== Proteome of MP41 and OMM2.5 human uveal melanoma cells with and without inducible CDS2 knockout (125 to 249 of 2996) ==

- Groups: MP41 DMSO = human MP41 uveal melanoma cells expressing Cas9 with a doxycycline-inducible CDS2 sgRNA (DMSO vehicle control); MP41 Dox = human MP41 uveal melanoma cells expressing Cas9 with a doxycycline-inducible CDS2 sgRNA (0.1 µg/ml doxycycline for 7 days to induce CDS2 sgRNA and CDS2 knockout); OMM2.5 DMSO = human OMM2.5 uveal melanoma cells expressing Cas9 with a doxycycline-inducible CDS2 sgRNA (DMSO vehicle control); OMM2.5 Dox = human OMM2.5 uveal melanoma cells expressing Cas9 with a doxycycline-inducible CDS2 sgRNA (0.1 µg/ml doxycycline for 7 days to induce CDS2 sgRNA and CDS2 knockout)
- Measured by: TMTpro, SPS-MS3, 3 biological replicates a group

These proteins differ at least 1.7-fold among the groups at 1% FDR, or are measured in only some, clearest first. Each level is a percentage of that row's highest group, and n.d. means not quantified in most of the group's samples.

- APOE (Apolipoprotein E) [P02649]; MP41 DMSO = 3, MP41 Dox = 4, OMM2.5 DMSO = 35, OMM2.5 Dox = 100
- PNLDC1 (Poly(A)-specific ribonuclease PNLDC1) [Q8NA58]; MP41 DMSO = 100, MP41 Dox = 98, OMM2.5 DMSO = 4, OMM2.5 Dox = 4
- CAPS (Calcyphosin) [Q13938]; MP41 DMSO = 2, MP41 Dox = 5, OMM2.5 DMSO = 77, OMM2.5 Dox = 100
- AMOTL1 (Angiomotin-like protein 1) [Q8IY63]; MP41 DMSO = 3, MP41 Dox = 3, OMM2.5 DMSO = 76, OMM2.5 Dox = 100
- SERPINF1 (Pigment epithelium-derived factor) [P36955]; MP41 DMSO = 2, MP41 Dox = 2, OMM2.5 DMSO = 51, OMM2.5 Dox = 100
- ASRGL1 (Isoaspartyl peptidase/L-asparaginase) [Q7L266]; MP41 DMSO = 86, MP41 Dox = 100, OMM2.5 DMSO = 7, OMM2.5 Dox = 7
- LDHC (L-lactate dehydrogenase C chain) [P07864]; MP41 DMSO = 100, MP41 Dox = 96, OMM2.5 DMSO = 6, OMM2.5 Dox = 6
- EEF1A2 (Elongation factor 1-alpha 2) [Q05639]; MP41 DMSO = 91, MP41 Dox = 100, OMM2.5 DMSO = 7, OMM2.5 Dox = 14
- OAS3 (2'-5'-oligoadenylate synthase 3) [Q9Y6K5]; MP41 DMSO = 3, MP41 Dox = 7, OMM2.5 DMSO = 100, OMM2.5 Dox = 65
- PCK2 (Phosphoenolpyruvate carboxykinase [GTP], mitochondrial) [Q16822]; MP41 DMSO = 5, MP41 Dox = 10, OMM2.5 DMSO = 39, OMM2.5 Dox = 100
- LSAMP (Limbic system-associated membrane protein) [Q13449]; MP41 DMSO = 3, MP41 Dox = 6, OMM2.5 DMSO = 100, OMM2.5 Dox = 72
- GCHFR (GTP cyclohydrolase 1 feedback regulatory protein) [P30047]; MP41 DMSO = 1, MP41 Dox = 1, OMM2.5 DMSO = 95, OMM2.5 Dox = 100
- AIF1L (Allograft inflammatory factor 1-like) [Q9BQI0]; MP41 DMSO = 2, MP41 Dox = 6, OMM2.5 DMSO = 100, OMM2.5 Dox = 72
- VAMP8 (Vesicle-associated membrane protein 8) [Q9BV40]; MP41 DMSO = 4, MP41 Dox = 4, OMM2.5 DMSO = 71, OMM2.5 Dox = 100
- GPR161 (G-protein coupled receptor 161) [Q8N6U8]; MP41 DMSO = 4, MP41 Dox = 6, OMM2.5 DMSO = 100, OMM2.5 Dox = 62
- GHDC (GH3 domain-containing protein) [Q8N2G8]; MP41 DMSO = 2, MP41 Dox = 4, OMM2.5 DMSO = 100, OMM2.5 Dox = 96
- CROCC (Rootletin) [Q5TZA2]; MP41 DMSO = 7, MP41 Dox = 9, OMM2.5 DMSO = 83, OMM2.5 Dox = 100
- LDAH (Lipid droplet-associated hydrolase) [Q9H6V9]; MP41 DMSO = 8, MP41 Dox = 8, OMM2.5 DMSO = 67, OMM2.5 Dox = 100
- GAPDHS (Glyceraldehyde-3-phosphate dehydrogenase, testis-specific) [O14556]; MP41 DMSO = 2, MP41 Dox = 3, OMM2.5 DMSO = 86, OMM2.5 Dox = 100
- NEFL (Neurofilament light polypeptide) [P07196]; MP41 DMSO = 100, MP41 Dox = 82, OMM2.5 DMSO = 4, OMM2.5 Dox = 4
- SMARCA1 (SWI/SNF-related matrix-associated actin-dependent regulator of chromatin subfamily A member 1) [P28370]; MP41 DMSO = 6, MP41 Dox = 8, OMM2.5 DMSO = 100, OMM2.5 Dox = 89
- NCR3LG1 (Natural cytotoxicity triggering receptor 3 ligand 1) [Q68D85]; MP41 DMSO = 2, MP41 Dox = 4, OMM2.5 DMSO = 89, OMM2.5 Dox = 100
- LDHD (Probable D-lactate dehydrogenase, mitochondrial) [Q86WU2]; MP41 DMSO = 3, MP41 Dox = 2, OMM2.5 DMSO = 63, OMM2.5 Dox = 100
- HERC5 (E3 ISG15--protein ligase HERC5) [Q9UII4]; MP41 DMSO = 6, MP41 Dox = 8, OMM2.5 DMSO = 100, OMM2.5 Dox = 78
- CDCA7L (Cell division cycle-associated 7-like protein) [Q96GN5]; MP41 DMSO = 100, MP41 Dox = 76, OMM2.5 DMSO = 4, OMM2.5 Dox = 11
- NME4 (Nucleoside diphosphate kinase, mitochondrial) [O00746]; MP41 DMSO = 12, MP41 Dox = 8, OMM2.5 DMSO = 100, OMM2.5 Dox = 90
- KIT (Mast/stem cell growth factor receptor Kit) [P10721]; MP41 DMSO = 2, MP41 Dox = 5, OMM2.5 DMSO = 95, OMM2.5 Dox = 100
- AP1G2 (AP-1 complex subunit gamma-like 2) [O75843]; MP41 DMSO = 6, MP41 Dox = 8, OMM2.5 DMSO = 83, OMM2.5 Dox = 100
- APOBEC3G (DNA dC->dU-editing enzyme APOBEC-3G) [Q9HC16]; MP41 DMSO = 4, MP41 Dox = 7, OMM2.5 DMSO = 68, OMM2.5 Dox = 100
- TPD52 (Tumor protein D52) [P55327]; MP41 DMSO = 5, MP41 Dox = 6, OMM2.5 DMSO = 81, OMM2.5 Dox = 100
- RFTN1 (Raftlin) [Q14699]; MP41 DMSO = 4, MP41 Dox = 9, OMM2.5 DMSO = 100, OMM2.5 Dox = 100
- MTUS1 (Microtubule-associated tumor suppressor 1) [Q9ULD2]; MP41 DMSO = 100, MP41 Dox = 83, OMM2.5 DMSO = 11, OMM2.5 Dox = 9
- LRATD2 (Protein LRATD2) [Q96KN1]; MP41 DMSO = 7, MP41 Dox = 13, OMM2.5 DMSO = 98, OMM2.5 Dox = 100
- TIMP1 (Metalloproteinase inhibitor 1) [P01033]; MP41 DMSO = 2, MP41 Dox = 4, OMM2.5 DMSO = 53, OMM2.5 Dox = 100
- GAGE12I (G antigen 12I) [P0CL82]; MP41 DMSO = 2, MP41 Dox = 2, OMM2.5 DMSO = 100, OMM2.5 Dox = 91
- STBD1 (Starch-binding domain-containing protein 1) [O95210]; MP41 DMSO = 6, MP41 Dox = 7, OMM2.5 DMSO = 78, OMM2.5 Dox = 100
- STING1 (Stimulator of interferon genes protein) [Q86WV6]; MP41 DMSO = 6, MP41 Dox = 9, OMM2.5 DMSO = 88, OMM2.5 Dox = 100
- ACSF2 (Medium-chain acyl-CoA ligase ACSF2, mitochondrial) [Q96CM8]; MP41 DMSO = 7, MP41 Dox = 9, OMM2.5 DMSO = 63, OMM2.5 Dox = 100
- HMGA2 (High mobility group protein HMGI-C) [P52926]; MP41 DMSO = 2, MP41 Dox = 3, OMM2.5 DMSO = 88, OMM2.5 Dox = 100
- E2F5 (Transcription factor E2F5) [Q15329]; MP41 DMSO = 11, MP41 Dox = 9, OMM2.5 DMSO = 90, OMM2.5 Dox = 100
- NES (Nestin) [P48681]; MP41 DMSO = 7, MP41 Dox = 8, OMM2.5 DMSO = 79, OMM2.5 Dox = 100
- TNFAIP2 (Tumor necrosis factor alpha-induced protein 2) [Q03169]; MP41 DMSO = 12, MP41 Dox = 9, OMM2.5 DMSO = 100, OMM2.5 Dox = 99
- AMACR (Alpha-methylacyl-CoA racemase) [Q9UHK6]; MP41 DMSO = 5, MP41 Dox = 6, OMM2.5 DMSO = 100, OMM2.5 Dox = 55
- GBP1 (Guanylate-binding protein 1) [P32455]; MP41 DMSO = 89, MP41 Dox = 100, OMM2.5 DMSO = 8, OMM2.5 Dox = 6
- ST3GAL1 (CMP-N-acetylneuraminate-beta-galactosamide-alpha-2,3-sialyltransferase 1) [Q11201]; MP41 DMSO = 11, MP41 Dox = 8, OMM2.5 DMSO = 100, OMM2.5 Dox = 92
- GGPS1 (Geranylgeranyl pyrophosphate synthase) [O95749]; MP41 DMSO = 8, MP41 Dox = 9, OMM2.5 DMSO = 72, OMM2.5 Dox = 100
- D2HGDH (D-2-hydroxyglutarate dehydrogenase, mitochondrial) [Q8N465]; MP41 DMSO = 2, MP41 Dox = 12, OMM2.5 DMSO = 87, OMM2.5 Dox = 100
- NAP1L5 (Nucleosome assembly protein 1-like 5) [Q96NT1]; MP41 DMSO = 4, MP41 Dox = 1, OMM2.5 DMSO = 100, OMM2.5 Dox = 97
- SLC19A2 (Thiamine transporter 1) [O60779]; MP41 DMSO = 10, MP41 Dox = 10, OMM2.5 DMSO = 100, OMM2.5 Dox = 69
- FABP7 (Fatty acid-binding protein, brain) [O15540]; MP41 DMSO = 8, MP41 Dox = 11, OMM2.5 DMSO = 77, OMM2.5 Dox = 100
- ISG20 (Interferon-stimulated gene 20 kDa protein) [Q96AZ6]; MP41 DMSO = 6, MP41 Dox = 9, OMM2.5 DMSO = 67, OMM2.5 Dox = 100
- SSH3 (Protein phosphatase Slingshot homolog 3) [Q8TE77]; MP41 DMSO = 8, MP41 Dox = 5, OMM2.5 DMSO = 85, OMM2.5 Dox = 100
- TRIM16 (Tripartite motif-containing protein 16) [O95361]; MP41 DMSO = 4, MP41 Dox = 7, OMM2.5 DMSO = 38, OMM2.5 Dox = 100
- IFT74 (Intraflagellar transport protein 74 homolog) [Q96LB3]; MP41 DMSO = 8, MP41 Dox = 8, OMM2.5 DMSO = 100, OMM2.5 Dox = 97
- FAM111B (Serine protease FAM111B) [Q6SJ93]; MP41 DMSO = 100, MP41 Dox = 67, OMM2.5 DMSO = 26, OMM2.5 Dox = 6
- ESCO2 (N-acetyltransferase ESCO2) [Q56NI9]; MP41 DMSO = 100, MP41 Dox = 85, OMM2.5 DMSO = 39, OMM2.5 Dox = 7
- NCALD (Neurocalcin-delta) [P61601]; MP41 DMSO = 97, MP41 Dox = 100, OMM2.5 DMSO = 9, OMM2.5 Dox = 14
- APOBEC3D (DNA dC->dU-editing enzyme APOBEC-3D) [Q96AK3]; MP41 DMSO = 7, MP41 Dox = 12, OMM2.5 DMSO = 90, OMM2.5 Dox = 100
- DST (Dystonin) [Q03001]; MP41 DMSO = 100, MP41 Dox = 100, OMM2.5 DMSO = 8, OMM2.5 Dox = 8
- PYCR1 (Pyrroline-5-carboxylate reductase 1, mitochondrial) [P32322]; MP41 DMSO = 9, MP41 Dox = 13, OMM2.5 DMSO = 54, OMM2.5 Dox = 100
- ACTL8 (Actin-like protein 8) [Q9H568]; MP41 DMSO = 6, MP41 Dox = 8, OMM2.5 DMSO = 100, OMM2.5 Dox = 100
- MYH7 (Myosin-7) [P12883]; MP41 DMSO = 6, MP41 Dox = 7, OMM2.5 DMSO = 100, OMM2.5 Dox = 53
- ALDH1L2 (Mitochondrial 10-formyltetrahydrofolate dehydrogenase) [Q3SY69]; MP41 DMSO = 41, MP41 Dox = 100, OMM2.5 DMSO = 8, OMM2.5 Dox = 6
- GORAB (RAB6-interacting golgin) [Q5T7V8]; MP41 DMSO = 7, MP41 Dox = 8, OMM2.5 DMSO = 71, OMM2.5 Dox = 100
- SUN2 (SUN domain-containing protein 2) [Q9UH99]; MP41 DMSO = 100, MP41 Dox = 78, OMM2.5 DMSO = 32, OMM2.5 Dox = 10
- SPDL1 (Protein Spindly) [Q96EA4]; MP41 DMSO = 100, MP41 Dox = 79, OMM2.5 DMSO = 32, OMM2.5 Dox = 10
- FN1 (Fibronectin) [P02751]; MP41 DMSO = 82, MP41 Dox = 100, OMM2.5 DMSO = 10, OMM2.5 Dox = 18
- JADE2 (E3 ubiquitin-protein ligase Jade-2) [Q9NQC1]; MP41 DMSO = 15, MP41 Dox = 5, OMM2.5 DMSO = 100, OMM2.5 Dox = 76
- BASP1 (Brain acid soluble protein 1) [P80723]; MP41 DMSO = 3, MP41 Dox = 5, OMM2.5 DMSO = 100, OMM2.5 Dox = 75
- BAG4 (BAG family molecular chaperone regulator 4) [O95429]; MP41 DMSO = 100, MP41 Dox = 98, OMM2.5 DMSO = 2, OMM2.5 Dox = 3
- PICK1 (PRKCA-binding protein) [Q9NRD5]; MP41 DMSO = 6, MP41 Dox = 7, OMM2.5 DMSO = 100, OMM2.5 Dox = 99
- CKB (Creatine kinase B-type) [P12277]; MP41 DMSO = 100, MP41 Dox = 81, OMM2.5 DMSO = 10, OMM2.5 Dox = 7
- ZNF827 (Zinc finger protein 827) [Q17R98]; MP41 DMSO = 6, MP41 Dox = 9, OMM2.5 DMSO = 100, OMM2.5 Dox = 92
- FMN2 (Formin-2) [Q9NZ56]; MP41 DMSO = 7, MP41 Dox = 7, OMM2.5 DMSO = 100, OMM2.5 Dox = 95
- TUBB4A (Tubulin beta-4A chain) [P04350]; MP41 DMSO = 11, MP41 Dox = 13, OMM2.5 DMSO = 97, OMM2.5 Dox = 100
- PBK (Lymphokine-activated killer T-cell-originated protein kinase) [Q96KB5]; MP41 DMSO = 100, MP41 Dox = 77, OMM2.5 DMSO = 22, OMM2.5 Dox = 10
- ELFN1 (Protein ELFN1) [P0C7U0]; MP41 DMSO = 6, MP41 Dox = 4, OMM2.5 DMSO = 95, OMM2.5 Dox = 100
- CASP1 (Caspase-1) [P29466]; MP41 DMSO = 6, MP41 Dox = 7, OMM2.5 DMSO = 80, OMM2.5 Dox = 100
- ETNK2 (Ethanolamine kinase 2) [Q9NVF9]; MP41 DMSO = 12, MP41 Dox = 11, OMM2.5 DMSO = 100, OMM2.5 Dox = 99
- HLA-F (HLA class I histocompatibility antigen, alpha chain F) [P30511]; MP41 DMSO = 81, MP41 Dox = 100, OMM2.5 DMSO = 6, OMM2.5 Dox = 13
- MMP24OS (Protein MMP24OS) [A0A0U1RRL7]; MP41 DMSO = 68, MP41 Dox = 100, OMM2.5 DMSO = 9, OMM2.5 Dox = 35
- PNMA8A (Paraneoplastic antigen-like protein 8A) [Q86V59]; MP41 DMSO = 12, MP41 Dox = 8, OMM2.5 DMSO = 100, OMM2.5 Dox = 84
- CDS2 (Phosphatidate cytidylyltransferase 2) [O95674]; MP41 DMSO = 76, MP41 Dox = 10, OMM2.5 DMSO = 100, OMM2.5 Dox = 11
- PHLDB1 (Pleckstrin homology-like domain family B member 1) [Q86UU1]; MP41 DMSO = 9, MP41 Dox = 9, OMM2.5 DMSO = 99, OMM2.5 Dox = 100
- USP54 (Ubiquitin carboxyl-terminal hydrolase 54) [Q70EL1]; MP41 DMSO = 11, MP41 Dox = 11, OMM2.5 DMSO = 100, OMM2.5 Dox = 64
- SRXN1 (Sulfiredoxin-1) [Q9BYN0]; MP41 DMSO = 9, MP41 Dox = 7, OMM2.5 DMSO = 46, OMM2.5 Dox = 100
- SQLE (Squalene monooxygenase) [Q14534]; MP41 DMSO = 9, MP41 Dox = 17, OMM2.5 DMSO = 33, OMM2.5 Dox = 100
- SERINC1 (Serine incorporator 1) [Q9NRX5]; MP41 DMSO = 8, MP41 Dox = 9, OMM2.5 DMSO = 70, OMM2.5 Dox = 100
- SIPA1L1 (Signal-induced proliferation-associated 1-like protein 1) [O43166]; MP41 DMSO = 10, MP41 Dox = 12, OMM2.5 DMSO = 100, OMM2.5 Dox = 74
- SPTBN2 (Spectrin beta chain, non-erythrocytic 2) [O15020]; MP41 DMSO = 12, MP41 Dox = 11, OMM2.5 DMSO = 88, OMM2.5 Dox = 100
- RAD51AP1 (RAD51-associated protein 1) [Q96B01]; MP41 DMSO = 100, MP41 Dox = 78, OMM2.5 DMSO = 35, OMM2.5 Dox = 10
- TESC (Calcineurin B homologous protein 3) [Q96BS2]; MP41 DMSO = 6, MP41 Dox = 8, OMM2.5 DMSO = 100, OMM2.5 Dox = 81
- ANLN (Anillin) [Q9NQW6]; MP41 DMSO = 100, MP41 Dox = 83, OMM2.5 DMSO = 40, OMM2.5 Dox = 10
- SUOX (Sulfite oxidase, mitochondrial) [P51687]; MP41 DMSO = 5, MP41 Dox = 3, OMM2.5 DMSO = 100, OMM2.5 Dox = 84
- SLC16A4 (Monocarboxylate transporter 5) [O15374]; MP41 DMSO = 3, MP41 Dox = 4, OMM2.5 DMSO = 77, OMM2.5 Dox = 100
- ISG15 (Ubiquitin-like protein ISG15) [P05161]; MP41 DMSO = 8, MP41 Dox = 5, OMM2.5 DMSO = 95, OMM2.5 Dox = 100
- RIDA (2-iminobutanoate/2-iminopropanoate deaminase) [P52758]; MP41 DMSO = 14, MP41 Dox = 11, OMM2.5 DMSO = 72, OMM2.5 Dox = 100
- DDAH2 (Putative hydrolase DDAH2) [O95865]; MP41 DMSO = 10, MP41 Dox = 13, OMM2.5 DMSO = 84, OMM2.5 Dox = 100
- SLC67A1 (Solute carrier family 67 member A1) [Q96BI1]; MP41 DMSO = 6, MP41 Dox = 10, OMM2.5 DMSO = 80, OMM2.5 Dox = 100
- RAB34 (Ras-related protein Rab-34) [Q9BZG1]; MP41 DMSO = 13, MP41 Dox = 14, OMM2.5 DMSO = 84, OMM2.5 Dox = 100
- PER3 (Period circadian protein homolog 3) [P56645]; MP41 DMSO = 95, MP41 Dox = 100, OMM2.5 DMSO = 18, OMM2.5 Dox = 10
- C1orf21 (Uncharacterized protein C1orf21) [Q9H246]; MP41 DMSO = 7, MP41 Dox = 13, OMM2.5 DMSO = 100, OMM2.5 Dox = 51
- SYNE2 (Nesprin-2) [Q8WXH0]; MP41 DMSO = 99, MP41 Dox = 100, OMM2.5 DMSO = 21, OMM2.5 Dox = 14
- WDR81 (WD repeat-containing protein 81) [Q562E7]; MP41 DMSO = 11, MP41 Dox = 15, OMM2.5 DMSO = 84, OMM2.5 Dox = 100
- DSG2 (Desmoglein-2) [Q14126]; MP41 DMSO = 8, MP41 Dox = 6, OMM2.5 DMSO = 100, OMM2.5 Dox = 98
- ACTR3B (Actin-related protein 3B) [Q9P1U1]; MP41 DMSO = 5, MP41 Dox = 4, OMM2.5 DMSO = 100, OMM2.5 Dox = 98
- LIMD2 (LIM domain-containing protein 2) [Q9BT23]; MP41 DMSO = 11, MP41 Dox = 8, OMM2.5 DMSO = 100, OMM2.5 Dox = 91
- TSPAN10 (Tetraspanin-10) [Q9H1Z9]; MP41 DMSO = 5, MP41 Dox = 10, OMM2.5 DMSO = 70, OMM2.5 Dox = 100
- KLHL41 (Kelch-like protein 41) [O60662]; MP41 DMSO = 12, MP41 Dox = 12, OMM2.5 DMSO = 100, OMM2.5 Dox = 83
- PEX2 (Peroxisome biogenesis factor 2) [P28328]; MP41 DMSO = 9, MP41 Dox = 16, OMM2.5 DMSO = 100, OMM2.5 Dox = 66
- POGLUT3 (Protein O-glucosyltransferase 3) [Q7Z4H8]; MP41 DMSO = 3, MP41 Dox = 2, OMM2.5 DMSO = 96, OMM2.5 Dox = 100
- PACC1 (Proton-activated chloride channel) [Q9H813]; MP41 DMSO = 13, MP41 Dox = 13, OMM2.5 DMSO = 71, OMM2.5 Dox = 100
- EPB41L1 (Band 4.1-like protein 1) [Q9H4G0]; MP41 DMSO = 13, MP41 Dox = 14, OMM2.5 DMSO = 100, OMM2.5 Dox = 85
- PYCR3 (Pyrroline-5-carboxylate reductase 3) [Q53H96]; MP41 DMSO = 12, MP41 Dox = 15, OMM2.5 DMSO = 90, OMM2.5 Dox = 100
- FAR2 (Fatty acyl-CoA reductase 2) [Q96K12]; MP41 DMSO = 100, MP41 Dox = 34, OMM2.5 DMSO = 36, OMM2.5 Dox = 12
- CCND1 (G1/S-specific cyclin-D1) [P24385]; MP41 DMSO = 6, MP41 Dox = 4, OMM2.5 DMSO = 98, OMM2.5 Dox = 100
- MINPP1 (Multiple inositol polyphosphate phosphatase 1) [Q9UNW1]; MP41 DMSO = 14, MP41 Dox = 16, OMM2.5 DMSO = 74, OMM2.5 Dox = 100
- PSMC3IP (Homologous-pairing protein 2 homolog) [Q9P2W1]; MP41 DMSO = 91, MP41 Dox = 100, OMM2.5 DMSO = 41, OMM2.5 Dox = 11
- KIF1A (Kinesin-like protein KIF1A) [Q12756]; MP41 DMSO = 11, MP41 Dox = 21, OMM2.5 DMSO = 50, OMM2.5 Dox = 100
- MELTF (Melanotransferrin) [P08582]; MP41 DMSO = 12, MP41 Dox = 11, OMM2.5 DMSO = 100, OMM2.5 Dox = 63
- WIPF3 (WAS/WASL-interacting protein family member 3) [A6NGB9]; MP41 DMSO = 100, MP41 Dox = 100, OMM2.5 DMSO = 11, OMM2.5 Dox = 11
- CGN (Cingulin) [Q9P2M7]; MP41 DMSO = 100, MP41 Dox = 86, OMM2.5 DMSO = 13, OMM2.5 Dox = 13
- TLR3 (Toll-like receptor 3) [O15455]; MP41 DMSO = 11, MP41 Dox = 11, OMM2.5 DMSO = 70, OMM2.5 Dox = 100
- LRRC41 (Leucine-rich repeat-containing protein 41) [Q15345]; MP41 DMSO = 98, MP41 Dox = 100, OMM2.5 DMSO = 13, OMM2.5 Dox = 16
- ARFGEF3 (Brefeldin A-inhibited guanine nucleotide-exchange protein 3) [Q5TH69]; MP41 DMSO = 100, MP41 Dox = 86, OMM2.5 DMSO = 15, OMM2.5 Dox = 14